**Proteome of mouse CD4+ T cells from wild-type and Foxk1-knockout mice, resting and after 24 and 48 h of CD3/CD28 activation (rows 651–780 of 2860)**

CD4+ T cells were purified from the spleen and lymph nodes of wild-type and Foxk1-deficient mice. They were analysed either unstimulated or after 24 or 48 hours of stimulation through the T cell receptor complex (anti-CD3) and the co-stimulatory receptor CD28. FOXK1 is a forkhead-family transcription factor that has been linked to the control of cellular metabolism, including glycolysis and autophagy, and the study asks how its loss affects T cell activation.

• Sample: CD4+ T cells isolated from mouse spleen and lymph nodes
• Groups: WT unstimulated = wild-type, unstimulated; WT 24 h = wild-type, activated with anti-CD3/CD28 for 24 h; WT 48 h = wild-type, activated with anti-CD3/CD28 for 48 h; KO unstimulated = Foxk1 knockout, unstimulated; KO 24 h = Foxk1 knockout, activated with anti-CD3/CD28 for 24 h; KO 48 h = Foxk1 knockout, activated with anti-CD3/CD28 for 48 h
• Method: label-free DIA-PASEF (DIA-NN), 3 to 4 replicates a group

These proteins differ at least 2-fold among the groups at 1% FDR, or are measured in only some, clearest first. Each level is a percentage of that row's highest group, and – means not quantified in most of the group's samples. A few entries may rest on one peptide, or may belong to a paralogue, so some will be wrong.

symbol,name,WT unstimulated,WT 24 h,WT 48 h,KO unstimulated,KO 24 h,KO 48 h
Wdr43,WD repeat-containing protein 43,40,70,100,35,58,90
Eif3b,Eukaryotic translation initiation factor 3 subunit B,42,87,99,36,71,100
Gemin6,Gem-associated protein 6,30,61,100,27,64,87
Arl6ip6,ADP-ribosylation factor-like protein 6-interacting protein 6,100,61,23,95,63,38
Engase,Cytosolic endo-beta-N-acetylglucosaminidase,90,59,32,100,57,31
Hint2,Adenosine 5'-monophosphoramidase HINT2,88,59,26,100,73,39
Notch1,Neurogenic locus notch homolog protein 1,28,82,92,28,74,100
Eif4e,Eukaryotic translation initiation factor 4E,37,64,100,31,50,75
Nop16,Nucleolar protein 16,40,77,100,35,76,97
Atxn2,Ataxin-2,34,58,94,30,62,100
Dhcr24,Delta(24)-sterol reductase,30,77,100,32,67,99
Rsl1d1,Ribosomal L1 domain-containing protein 1,39,77,100,35,66,96
Tmem123,Porimin,85,44,15,100,54,22
Poldip2,Polymerase delta-interacting protein 2,41,87,100,39,81,96
Dnajc15,DnaJ homolog subfamily C member 15,21,65,100,23,47,69
Rab4b,Ras-related protein Rab-4B,93,57,36,100,60,38
Zbp1,Z-DNA-binding protein 1,100,64,32,86,53,31
Syne1,Nesprin-1,100,42,29,94,48,30
Actn3,Alpha-actinin-3,18,5,4,100,22,11
Znf652,Zinc finger protein 652,100,35,14,65,28,25
Wdr62,WD repeat-containing protein 62,–,90,97,24,71,100
Col1a1,Collagen alpha-1(I) chain,65,28,10,100,45,17
Mcm2,DNA replication licensing factor MCM2,38,89,88,35,79,100
P4ha1,Prolyl 4-hydroxylase subunit alpha-1,25,39,100,28,34,50
Capn2,Calpain-2 catalytic subunit,100,57,36,84,62,45
Sytl2,Synaptotagmin-like protein 2,100,37,–,95,37,14
Dhfr,Dihydrofolate reductase,32,55,71,24,41,100
Ncapd3,Condensin-2 complex subunit D3,34,69,93,39,66,100
Tpcn1,Two pore calcium channel protein 1,100,46,30,96,66,24
Nr2c2,Nuclear receptor subfamily 2 group C member 2,97,48,32,100,58,38
Faap100,Fanconi anemia core complex-associated protein 100,38,88,100,27,69,100
Cmah,Cytidine monophosphate-N-acetylneuraminic acid hydroxylase,100,56,33,89,78,41
Rpl5,Large ribosomal subunit protein uL18,31,61,100,28,48,84
Cirbp,Cold-inducible RNA-binding protein,77,52,21,100,47,25
Card19,Caspase recruitment domain-containing protein 19,75,50,21,100,51,23
Rpl26,Large ribosomal subunit protein uL24,43,83,100,40,82,100
Znf583,Zinc finger protein 583,22,60,84,23,60,100
Pno1,RNA-binding protein PNO1,48,94,92,35,86,100
Lars1,"Leucine--tRNA ligase, cytoplasmic",37,85,100,38,82,100
Naa25,"N-alpha-acetyltransferase 25, NatB auxiliary subunit",37,94,98,38,78,100
Cep57,Centrosomal protein of 57 kDa,100,63,29,97,65,34
Akap13,A-kinase anchor protein 13,100,64,38,95,71,43
Polr1c,DNA-directed RNA polymerases I and III subunit RPAC1,33,81,100,35,74,91
Mcm5,DNA replication licensing factor MCM5,39,94,100,37,72,100
Psmb5,Proteasome subunit beta type-5,29,100,66,32,76,52
Znf865,Zinc finger protein 865,100,45,39,89,48,38
Rac2,Ras-related C3 botulinum toxin substrate 2,100,44,28,70,36,34
Rpl13a,Large ribosomal subunit protein uL13,37,75,100,32,56,87
Slc28a2,Sodium/nucleoside cotransporter 2,100,40,20,70,38,19
Dhx58,ATP-dependent RNA helicase DHX58,100,40,22,89,45,32
Utp4,U3 small nucleolar RNA-associated protein 4 homolog,43,80,100,40,72,93
Nampt,Nicotinamide phosphoribosyltransferase,41,64,100,35,60,87
Pmf1,Polyamine-modulated factor 1,26,63,86,26,57,100
Srpra,Signal recognition particle receptor subunit alpha,38,73,98,44,76,100
Ezh2,Histone-lysine N-methyltransferase EZH2,33,67,100,35,50,100
Smpdl3a,Cyclic GMP-AMP phosphodiesterase SMPDL3A,43,22,17,100,40,27
Tmem70,"Transmembrane protein 70, mitochondrial",20,64,100,20,63,90
Ireb2,Iron-responsive element-binding protein 2,24,46,100,26,34,76
Nid1,Nidogen-1,79,29,18,100,44,19
Ptms,Parathymosin,100,11,–,68,12,12
Ms4a1,B-lymphocyte antigen CD20,39,21,6,100,27,15
Cbx8,Chromobox protein homolog 8,100,44,29,90,54,35
Ckap4,Cytoskeleton-associated protein 4,68,36,29,100,57,41
Cinp,Cyclin-dependent kinase 2-interacting protein,34,58,100,21,42,72
Ttr,Transthyretin,100,44,16,81,69,19
Rlim,E3 ubiquitin-protein ligase RLIM,36,90,95,35,86,100
Rpl22l1,Ribosomal protein eL22-like 1,32,79,89,29,71,100
Utp6,U3 small nucleolar RNA-associated protein 6 homolog,39,71,100,37,65,86
Pax5,Paired box protein Pax-5,66,8,–,100,–,–
Ddx49,Probable ATP-dependent RNA helicase DDX49,40,100,80,32,88,79
Mrto4,mRNA turnover protein 4 homolog,37,85,100,32,67,98
Prss28,Serine protease 28,100,49,9,66,52,19
Eif4b,Eukaryotic translation initiation factor 4B,47,93,100,36,80,94
Ppid,Peptidyl-prolyl cis-trans isomerase D,41,75,100,34,61,83
Clybl,"Citramalyl-CoA lyase, mitochondrial",97,38,32,100,47,28
Prim2,DNA primase large subunit,31,61,100,27,46,83
Eeig1,Early estrogen-induced gene 1 protein,100,39,20,66,49,28
Tha1,L-threonine aldolase,65,45,–,100,56,17
Tuba1a,Tubulin alpha-1A chain,19,100,75,67,96,78
Gspt1,Eukaryotic peptide chain release factor GTP-binding subunit ERF3A,49,81,100,38,73,97
Eif3k,Eukaryotic translation initiation factor 3 subunit K,31,69,99,28,56,100
Rpl10,Large ribosomal subunit protein uL16,41,77,96,35,71,100
Ap3s2,AP-3 complex subunit sigma-2,83,–,–,100,89,21
Ltv1,Protein LTV1 homolog,43,90,100,30,82,79
Ndc80,Kinetochore protein NDC80 homolog,30,75,95,26,55,100
Ythdf2,YTH domain-containing family protein 2,45,89,100,35,81,98
Ppan,Suppressor of SWI4 1 homolog,35,87,100,37,71,98
Etfdh,"Electron transfer flavoprotein-ubiquinone oxidoreductase, mitochondrial",92,59,36,100,65,42
Il2rg,Cytokine receptor common subunit gamma,32,79,100,37,74,95
Rpl28,Large ribosomal subunit protein eL28,45,80,100,37,69,88
Ltb,Lymphotoxin-beta,93,52,23,100,61,30
Metap1,Methionine aminopeptidase 1,38,63,100,33,50,88
Mppe1,Metallophosphoesterase 1,100,45,19,88,55,27
Rpl7a,Large ribosomal subunit protein eL8,47,90,100,39,77,98
Ldhb,L-lactate dehydrogenase B chain,100,61,34,90,68,45
Fxr2,RNA-binding protein FXR2,30,58,100,29,62,99
Ccm2,Cerebral cavernous malformations protein 2 homolog,100,56,29,83,51,33
Padi2,Protein-arginine deiminase type-2,100,43,24,93,53,30
Nudt9,"ADP-ribose pyrophosphatase, mitochondrial",36,70,97,39,70,100
Naa15,"N-alpha-acetyltransferase 15, NatA auxiliary subunit",42,79,100,39,68,95
Col3a1,Collagen alpha-1(III) chain,30,68,23,24,100,30
Stk10,Serine/threonine-protein kinase 10,100,55,38,88,59,42
Gsdmd,Gasdermin-D,100,73,35,83,78,54
Hspd1,"60 kDa heat shock protein, mitochondrial",39,82,96,38,71,100
Q80X32,UPF0461 protein C5orf24 homolog,86,34,30,100,36,29
Icos,Inducible T-cell costimulator,35,100,92,20,75,69
Otulinl,Inactive ubiquitin thioesterase OTULINL,100,51,34,90,60,38
Pon3,Serum paraoxonase/lactonase 3,80,40,22,100,52,39
Jak2,Tyrosine-protein kinase JAK2,27,61,100,37,51,75
Cast,Calpastatin,91,58,33,100,61,41
Jund,Transcription factor JunD,27,92,79,30,84,100
Rpl4,Large ribosomal subunit protein uL4,42,81,100,39,64,96
Krt8,"Keratin, type II cytoskeletal 8",100,33,15,92,44,20
Nemp2,Nuclear envelope integral membrane protein 2,100,38,17,77,50,26
Rpl32,Large ribosomal subunit protein eL32,36,72,96,32,54,100
Lamc1,Laminin subunit gamma-1,77,32,18,100,44,20
Pdk1,"[Pyruvate dehydrogenase (acetyl-transferring)] kinase isozyme 1, mitochondrial",100,56,26,96,52,31
Strap,Serine-threonine kinase receptor-associated protein,38,72,100,31,66,89
2410004B18Rik,RIKEN cDNA 2410004B18 gene,43,47,100,30,27,65
Rcc1l,RCC1-like G exchanging factor-like protein,37,73,96,34,75,100
Rpl7l1,Large ribosomal subunit protein uL30-like 1,36,76,100,42,69,100
Aldh3a2,Aldehyde dehydrogenase family 3 member A2,77,41,25,100,47,27
Igkc,Immunoglobulin kappa constant,100,30,13,72,35,12
Apoa1,Apolipoprotein A-I,21,59,18,24,100,28
Scp2,Sterol carrier protein 2,96,53,32,100,47,42
Nagk,N-acetyl-D-glucosamine kinase,95,50,26,100,59,30
Cdt1,DNA replication factor Cdt1,98,86,32,78,100,37
Dsn1,Kinetochore-associated protein DSN1 homolog,31,74,100,30,60,93
Tpm2,Tropomyosin beta chain,26,10,7,100,32,10
Capns1,Calpain small subunit 1,100,72,40,90,72,45